== Crude and plasma membrane proteomes of two human brain microvascular endothelial cell lines, hCMEC/D3 and HBMEC/ciβ (rows 1–423 of 846) ==

hCMEC/D3 and HBMEC/ciβ are immortalized human brain microvascular endothelial cell lines used as in vitro models of the blood-brain barrier. From each line, a crude membrane fraction and a further purified plasma membrane fraction were prepared and their proteins quantified by label-free mass spectrometry. The profile spans both the line-to-line difference and the crude-to-plasma-membrane enrichment.

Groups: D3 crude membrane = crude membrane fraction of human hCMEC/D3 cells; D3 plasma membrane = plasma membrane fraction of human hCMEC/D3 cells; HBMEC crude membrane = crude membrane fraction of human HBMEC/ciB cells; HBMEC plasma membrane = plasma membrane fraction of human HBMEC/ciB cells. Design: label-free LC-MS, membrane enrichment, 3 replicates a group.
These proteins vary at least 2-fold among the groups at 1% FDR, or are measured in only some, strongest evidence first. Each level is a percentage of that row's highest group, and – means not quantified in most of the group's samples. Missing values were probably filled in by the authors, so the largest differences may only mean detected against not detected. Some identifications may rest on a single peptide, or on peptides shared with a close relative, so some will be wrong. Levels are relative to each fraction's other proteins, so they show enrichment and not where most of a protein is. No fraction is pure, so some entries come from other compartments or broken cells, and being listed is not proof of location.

Gene name,Accession,D3 crude membrane,D3 plasma membrane,HBMEC crude membrane,HBMEC plasma membrane
PECAM1,P16284,2,3,52,100
CSPG4,Q6UVK1,58,100,5,6
JAM3,Q9BX67,2,3,51,100
ICAM2,P13598,4,8,57,100
RCN3,Q96D15,3,4,100,68
FKBP11,Q9NYL4,100,64,3,4
THY1,P04216,59,100,4,5
CLDN1,O95832,57,100,2,4
ENG,P17813,5,10,55,100
EDIL3,O43854,73,100,4,4
LGALS9,O00182,5,8,57,100
PRXL2A,Q9BRX8,8,6,100,73
PLXND1,Q9Y4D7,6,7,61,100
KRT7,P08729,100,94,7,7
GNG2,P59768,50,100,4,8
HYAL2,Q12891,6,8,55,100
SOD2,P04179,92,100,6,6
LGALS3,P17931,56,100,8,14
HLA-B,P01889,60,100,8,11
DPP4,P27487,51,100,7,9
MYO1D,O94832,9,11,47,100
CD82,P27701,65,100,9,12
EGFR,P00533,58,100,8,11
EVI2B,P34910,57,100,6,14
CDCP1,Q9H5V8,63,100,4,4
CDH13,P55290,60,100,7,8
MME,P08473,56,100,9,18
SLC2A1,P11166,47,100,9,17
MX1,P20591,11,10,82,100
ITGA1,P56199,53,100,11,13
LRP1,Q07954,100,97,11,16
MMRN2,Q9H8L6,7,11,81,100
BST2,Q10589,11,17,49,100
HSD11B1,P28845,100,84,4,3
NMES1,Q9C002,91,100,5,8
GPNMB,Q14956,80,100,11,13
FAS,P25445,55,100,6,11
TACSTD2,P09758,48,100,8,20
TXNDC5,Q8NBS9,21,12,100,64
SAMD9,Q5K651,4,10,100,91
CYBRD1,Q53TN4,62,100,10,16
ITGA3,P26006,57,100,13,22
MAOA,P21397,100,98,10,12
PLXNB2,O15031,56,100,11,16
PTGES,O14684,100,75,4,10
S1PR1,P21453,8,4,56,100
HSPB1,P04792,13,14,89,100
IGF2BP1,Q9NZI8,100,8,76,64
ESAM,Q96AP7,10,17,51,100
KRT18,P05783,100,97,12,16
GIMAP1,Q8WWP7,11,11,100,73
THBS1,P07996,16,15,100,81
PVR,P15151,10,24,52,100
LGALS1,P09382,100,23,35,13
NIBAN1,Q9BZQ8,78,100,11,18
TFRC,P02786,69,100,18,24
DNER,Q8NFT8,92,100,9,6
VWF,P04275,9,10,100,66
RALA,P11233,16,29,54,100
TP53I11,O14683,12,11,100,75
RRAD,P55042,96,100,6,15
GLIPR2,Q9H4G4,57,100,15,31
CD63,P08962,62,100,17,18
AKR1B1,P15121,100,85,17,17
SLC38A2,Q96QD8,65,100,10,14
TERT,O14746,8,11,100,90
SLC38A1,Q9H2H9,61,100,7,15
GUF1,Q8N442,89,100,5,3
MCAM,P43121,15,27,61,100
GGT5,P36269,54,100,15,23
RASIP1,Q5U651,8,16,65,100
MYLK,Q15746,49,100,13,20
ATP2B1,P20020,51,100,15,24
ATP8B1,O43520,59,100,16,20
BDH1,Q02338,100,98,8,11
STXBP2,Q15833,61,100,14,15
DTX3L,Q8TDB6,18,13,100,72
MFGE8,Q08431,71,100,18,22
ADAM15,Q13444,14,20,62,100
GPC1,P35052,57,100,5,14
NEXN,Q0ZGT2,79,100,9,10
CDH2,P19022,56,100,16,25
ABLIM3,O94929,58,100,11,24
KTN1,Q86UP2,100,52,35,17
HLA-A,P04439,58,100,18,33
EMP3,P54852,43,100,17,35
SEC22B,O75396,100,70,35,22
ADGRE5,P48960,51,100,12,10
MYCT1,Q8N699,7,6,51,100
FERMT3,Q86UX7,8,25,74,100
SLC1A4,P43007,56,100,9,11
SLC7A5,Q01650,44,100,12,29
PTGFRN,Q9P2B2,15,18,53,100
GALNT7,Q86SF2,69,100,19,21
CLIC2,O15247,10,11,45,100
TRPV2,Q9Y5S1,100,75,28,17
SLC38A5,Q8WUX1,59,100,16,6
CD59,P13987,17,33,52,100
NES,P48681,6,6,73,100
PLAUR,Q03405,18,35,66,100
EFEMP1,Q12805,29,13,100,67
MGST1,P10620,100,92,24,24
EPB41L1,Q9H4G0,46,100,12,22
CLEC14A,Q86T13,16,31,73,100
OAS1,P00973,13,9,97,100
H1-0,P07305,100,72,20,15
SLC3A2,P08195,50,100,20,36
NOS3,P29474,11,10,58,100
PTK7,Q13308,80,100,18,20
PKP2,Q99959,53,100,15,25
DYSF,O75923,21,44,51,100
SLC7A1,P30825,53,100,13,24
EPB41L5,Q9HCM4,5,100,44,38
RASAL3,Q86YV0,93,100,9,15
ADGRL4,Q9HBW9,14,13,58,100
ALCAM,Q13740,50,100,17,32
CXCL5,P42830,100,100,6,11
AP2S1,P53680,95,15,100,11
MOXD1,Q6UVY6,55,100,10,17
BAIAP2,Q9UQB8,63,100,18,25
CD58,P19256,48,100,20,46
KANK2,Q63ZY3,64,100,14,20
LRRC8C,Q8TDW0,19,40,54,100
MARCKSL1,P49006,22,23,81,100
HSPA5,P11021,100,59,38,23
PARP14,Q460N5,21,29,93,100
BASP1,P80723,98,100,24,30
GOLT1B,Q9Y3E0,100,79,41,26
IGF2R,P11717,82,100,29,32
CLGN,O14967,17,15,100,62
C3,P01024,100,61,11,16
COL8A1,P27658,87,100,28,27
ENPP1,P22413,42,100,7,36
CRIP2,P52943,20,37,54,100
F11R,Q9Y624,22,44,50,100
TMEM41B,Q5BJD5,100,62,21,5
ASAH1,Q13510,97,100,28,27
SDC4,P31431,100,95,22,21
DAGLB,Q8NCG7,65,100,23,19
LNPK,Q9C0E8,100,71,25,18
OAS2,P29728,22,28,83,100
RHOB,P62745,13,23,48,100
SLC12A2,P55011,20,38,63,100
ECSCR,Q19T08,31,23,52,100
CD55,P08174,59,100,23,41
COMT,P21964,100,83,37,27
DLG1,Q12959,53,100,15,33
ATP6V1G1,O75348,65,100,29,41
SERINC1,Q9NRX5,77,100,23,32
NRP1,O14786,54,100,25,37
TGM2,P21980,26,33,95,100
GYG1,P46976,13,12,100,69
CTSZ,Q9UBR2,48,26,100,62
TCIRG1,Q13488,64,100,27,42
STEAP3,Q658P3,37,100,16,20
EPHB4,P54760,24,34,62,100
GPI,P06744,25,32,68,100
SELENOM,Q8WWX9,100,69,11,21
RAB23,Q9ULC3,66,100,26,37
PRDX1,Q06830,26,35,74,100
RFTN1,Q14699,53,100,23,40
GLIPR1,P48060,54,100,25,49
ITGA7,Q13683,60,100,10,8
SGPL1,O95470,100,85,36,25
ABHD12,Q8N2K0,100,75,51,27
CDH5,P33151,27,43,58,100
ARF6,P62330,65,100,27,35
FCGRT,P55899,25,29,77,100
ANPEP,P15144,52,100,26,43
CARS2,Q9HA77,82,100,16,8
CPNE3,O75131,27,48,55,100
XXYLT1,Q8NBI6,21,14,100,73
CLCC1,Q96S66,100,59,54,17
DCBLD2,Q96PD2,61,100,19,25
AP2A2,O94973,54,100,29,49
WARS1,P23381,26,29,84,100
TPM1,P09493,100,98,27,29
RRBP1,Q9P2E9,100,51,45,29
TMEM184C,Q9NVA4,80,100,30,22
NDUFA11,Q86Y39,63,100,14,12
PYCR1,P32322,88,100,23,30
LGALS3BP,Q08380,100,95,11,12
PICALM,Q13492,52,100,28,49
SLC43A3,Q8NBI5,52,100,12,29
hCG_1984214,I3L0E3,90,100,82,7
PFN2,P35080,24,23,85,100
LAMTOR1,Q6IAA8,70,100,32,38
SYTL4,Q96C24,62,100,25,37
STAT1,P42224,27,31,81,100
MYADM,Q96S97,29,61,45,100
FTL,P02792,29,27,100,87
HTATIP2,Q9BUP3,89,100,22,31
CALD1,Q05682,62,100,23,34
TPM2,P07951,4,6,100,87
PRCP,P42785,28,25,96,100
PTPRB,P23467,31,17,73,100
LAMP1,P11279,69,100,33,42
SLC7A11,Q9UPY5,85,100,10,33
MYL9,P24844,86,100,22,10
PCK2,Q16822,87,100,21,20
CASK,O14936,58,100,24,17
P2RX4,Q99571,74,100,18,47
KDR,P35968,6,10,49,100
PGD,P52209,29,34,90,100
CALR,P27797,100,62,44,29
CYP51A1,Q16850,100,71,49,27
ATP6V1D,Q9Y5K8,63,100,25,42
SLC2A3,P11169,52,100,33,56
PI4K2A,Q9BTU6,66,100,33,49
LAMTOR5,O43504,71,100,34,38
TRIM28,Q13263,48,21,100,84
ITGB3,P05106,28,50,57,100
TEK,Q02763,13,17,75,100
ATP6V1B2,P21281,66,100,30,41
PRKDC,P78527,100,73,47,30
ABCC4,O15439,46,100,25,60
GYS1,P13807,8,11,100,71
UFL1,O94874,100,57,67,30
HMGB1,P09429,32,31,95,100
EXOC6B,Q9Y2D4,57,100,15,53
IKBIP,Q70UQ0,100,62,48,29
LIN7C,Q9NUP9,61,100,22,48
TMEM192,Q8IY95,73,100,34,46
EHHADH,Q08426,16,24,100,40
M6PR,P20645,82,100,35,42
MFSD12,Q6NUT3,65,100,31,36
ASPH,Q12797,100,66,55,31
ADA,P00813,47,100,12,17
PNP,P00491,29,32,96,100
LRRC8A,Q8IWT6,25,69,53,100
TSPAN6,O43657,57,100,33,61
SLC11A2,P49281,67,100,21,46
ERAP1,Q9NZ08,100,61,47,33
FERMT2,Q96AC1,60,100,27,45
DOCK10,Q96BY6,59,100,22,22
DDX17,Q92841,100,7,64,12
OCC1,Q8TAD7,57,100,25,37
ERG28,Q9UKR5,100,78,45,10
HDHD5,Q9BXW7,96,100,39,26
CD47,Q08722,48,100,33,59
ACO1,P21399,100,95,26,22
NMI,Q13287,22,20,100,63
STING1,Q86WV6,26,23,100,86
ATP6V1A,P38606,39,100,22,30
SEMA3C,Q99985,85,100,13,32
SPNS1,Q9H2V7,67,100,35,52
MBOAT7,Q96N66,43,35,100,70
AKAP12,Q02952,28,39,66,100
LMAN2L,Q9H0V9,7,14,100,57
PTPRF,P10586,29,43,59,100
NCL,P19338,100,51,51,29
NECTIN2,Q92692,34,67,54,100
CCN2,P29279,28,26,99,100
ATP6V0A1,Q93050,63,100,36,57
TMEM35A,Q53FP2,24,17,100,78
P4HA1,P13674,100,58,50,35
SLC20A1,Q8WUM9,48,100,12,34
GULP1,Q9UBP9,60,100,8,37
LRRC32,Q14392,20,16,58,100
GNG5,P63218,21,36,51,100
ERLIN2,O94905,100,78,42,32
LMAN1,P49257,100,76,56,37
TMEM106B,Q9NUM4,66,100,35,50
PALS2,Q9NZW5,42,100,27,30
HSPG2,P98160,32,51,100,99
ATP6V1E1,P36543,68,100,32,44
AKAP8,O43823,100,17,34,19
P4HA2,O15460,100,59,45,33
CAPN5,O15484,28,39,53,100
AGFG1,P52594,60,100,25,32
HYCC1,Q9BYI3,54,100,9,36
IGFBP7,Q16270,35,33,100,89
B2M,P61769,63,100,31,53
ATP1B1,P05026,33,61,47,100
ADPGK,Q9BRR6,100,79,51,31
SLC16A3,O15427,50,100,30,63
MYO1B,O43795,42,100,28,59
VAPB,O95292,100,78,61,34
MYOF,Q9NZM1,50,100,32,55
EFR3A,Q14156,50,100,24,55
ATP6V1H,Q9UI12,69,100,34,41
CISD2,Q8N5K1,100,78,48,36
ALDH6A1,Q02252,93,100,37,38
LAMP2,P13473,69,100,37,43
SCRIB,Q14160,47,100,34,68
ECE1,P42892,36,52,67,100
LAMTOR3,Q9UHA4,70,100,37,44
ABCB1,P08183,59,100,22,16
FADS1,O60427,100,78,35,30
ITGA10,O75578,62,100,22,33
TMEM43,Q9BTV4,100,76,48,35
TPP1,O14773,88,100,37,42
LXN,Q9BS40,13,12,83,100
ICAM1,P05362,35,65,51,100
PDIA5,Q14554,51,37,100,71
PTPRG,P23470,57,100,28,41
CYB5A,P00167,100,78,42,33
SDC1,P18827,58,100,17,14
ARHGDIB,P52566,33,34,91,100
CD276,Q5ZPR3,32,61,57,100
LIMA1,Q9UHB6,62,100,29,56
EMD,P50402,100,67,51,24
ITGA5,P08648,34,67,56,100
TMEM109,Q9BVC6,51,34,100,69
ATP6V1C1,P21283,67,100,38,49
LAMTOR2,Q9Y2Q5,61,100,31,34
MSN,P26038,33,50,71,100
MMP14,P50281,35,62,56,100
SLC9A1,P19634,34,65,51,100
ACLY,P53396,34,35,87,100
GNA13,Q14344,48,100,34,74
SDCBP,O00560,81,100,34,47
DPYSL3,Q14195,75,100,31,9
LAP3,P28838,41,39,90,100
BCL2L12,Q9HB09,22,36,49,100
LPCAT1,Q8NF37,38,27,100,62
TPBG,Q13641,61,100,19,32
PPFIBP1,Q86W92,64,100,32,44
LAMTOR4,Q0VGL1,66,100,30,36
EPB41L2,O43491,55,100,39,77
ISG15,P05161,40,36,91,100
GALC,P54803,40,11,100,82
SLC30A1,Q9Y6M5,42,100,37,63
SCARB1,Q8WTV0,70,100,25,38
GNG10,P50151,30,54,56,100
TMEM214,Q6NUQ4,100,55,63,29
CLDN11,O75508,33,55,60,100
ALDH3B1,P43353,66,100,22,12
STX7,O15400,75,100,38,51
DTYMK,P23919,93,100,42,28
ANXA7,P20073,40,61,63,100
MPZL2,O60487,20,14,54,100
PRKCA,P17252,32,64,45,100
SCFD1,Q8WVM8,100,84,47,34
PARP9,Q8IXQ6,13,23,100,73
CNN2,Q99439,69,100,31,44
ACADVL,P49748,32,34,93,100
PIP4P2,Q8N4L2,68,100,33,49
EPS15L1,Q9UBC2,69,100,24,48
FKBP10,Q96AY3,56,34,100,61
UCHL1,P09936,35,23,100,100
PLOD1,Q02809,64,32,100,56
CD109,Q6YHK3,30,44,95,100
ATP2B4,P23634,32,76,53,100
BLMH,Q13867,43,33,88,100
TUBA4A,P68366,93,100,31,27
ACOX3,O15254,23,30,100,80
ATP11A,P98196,19,50,46,100
LAMB2,P55268,100,75,24,23
MCFD2,Q8NI22,100,72,59,38
FADS2,O95864,100,87,38,37
MPZL1,O95297,63,100,30,68
SAR1A,Q9NR31,60,35,100,52
MANF,P55145,100,70,50,39
FKBP2,P26885,100,85,49,40
FAM114A1,Q8IWE2,100,85,45,23
ANXA2,P07355,38,69,59,100
WFS1,O76024,29,20,100,73
DBN1,Q16643,33,50,57,100
TMT1A,Q9H8H3,100,78,47,33
GSTM3,P21266,23,26,100,90
CAMK2D,Q13557,91,100,23,12
JUP,P14923,45,100,38,77
CNBP,P62633,72,18,100,63
NSFL1C,Q9UNZ2,38,35,91,100
IGF1R,P08069,56,100,26,51
HSP90AA1,P07900,38,40,90,100
SPTLC2,O15270,46,37,100,68
DOCK9,Q9BZ29,51,100,32,34
S100A10,P60903,38,74,50,100
PTTG1IP,P53801,66,100,40,66
LPCAT3,Q6P1A2,100,78,28,22
PAICS,P22234,38,52,80,100
TNFRSF10B,O14763,63,100,25,42
GALNT2,Q10471,73,100,39,40
PDCD6,O75340,40,59,62,100
SLC12A4,Q9UP95,68,100,37,47
RHBDF2,Q6PJF5,59,100,33,15
SCAMP4,Q969E2,57,100,43,69
CPNE2,Q96FN4,32,52,57,100
CTNND1,O60716,40,87,48,100
MYO1C,O00159,46,100,39,81
H2AC1,Q96QV6,100,68,76,36
LYN,P07948,32,62,57,100
SERPINE1,P05121,45,38,100,87
SIGMAR1,Q99720,100,89,40,22
SDF2L1,Q9HCN8,100,67,46,27
NPC1,O15118,71,100,39,53
FSCN1,Q16658,37,43,72,100
TUBA1A,Q71U36,36,57,80,100
STOM,P27105,59,100,39,69
CD274,Q9NZQ7,48,100,37,73
PEF1,Q9UBV8,37,52,62,100
CTNNB1,P35222,38,80,50,100
SGSH,P51688,100,66,78,23
BAG2,O95816,100,71,28,22
CLPTM1,O96005,39,31,100,78
LRRC1,Q9BTT6,52,100,21,27
P3H1,Q32P28,57,31,100,68
GOLGA7,Q7Z5G4,51,100,32,80
PPL,O60437,57,100,24,20
FKBP1A,P62942,49,39,98,100
AP2M1,Q96CW1,48,100,42,76
HSP90B1,P14625,100,61,59,39
SRC,P12931,36,46,67,100
GNAI2,P04899,38,75,55,100
MTDH,Q86UE4,100,53,59,36
GPX8,Q8TED1,100,76,54,43
ALDH2,P05091,32,35,97,100
VCP,P55072,59,36,92,100
MGST2,Q99735,44,42,100,96
STXBP3,O00186,56,100,37,92
SPTAN1,Q13813,44,92,45,100
SRSF3,P84103,100,51,75,39
GYPC,P04921,45,100,25,56
XRCC6,P12956,100,68,60,42
RTN4,Q9NQC3,100,90,47,43
LPCAT2,Q7L5N7,46,24,100,88
CAPN1,P07384,48,40,100,98
ERAP2,Q6P179,66,43,100,71
SLC35F6,Q8N357,75,100,42,55
TMX1,Q9H3N1,100,65,59,42
ERMP1,Q7Z2K6,100,67,46,29

The strongest contrasts separate the two lines more than the two fractions. Classic endothelial surface proteins such as PECAM1, ICAM2, JAM3 and endoglin are highest in HBMEC/ciβ. CSPG4, THY1, CLDN1 and keratin 7 are highest in hCMEC/D3, and within each line, surface proteins like SLC2A1, EGFR and DPP4 rise in the plasma membrane fraction over the crude membrane. In hCMEC/D3 the endothelial markers are barely detected, while pericyte, fibroblast and epithelial markers (CSPG4, THY1, keratin 7) are high, so this material appears less endothelial than its name suggests.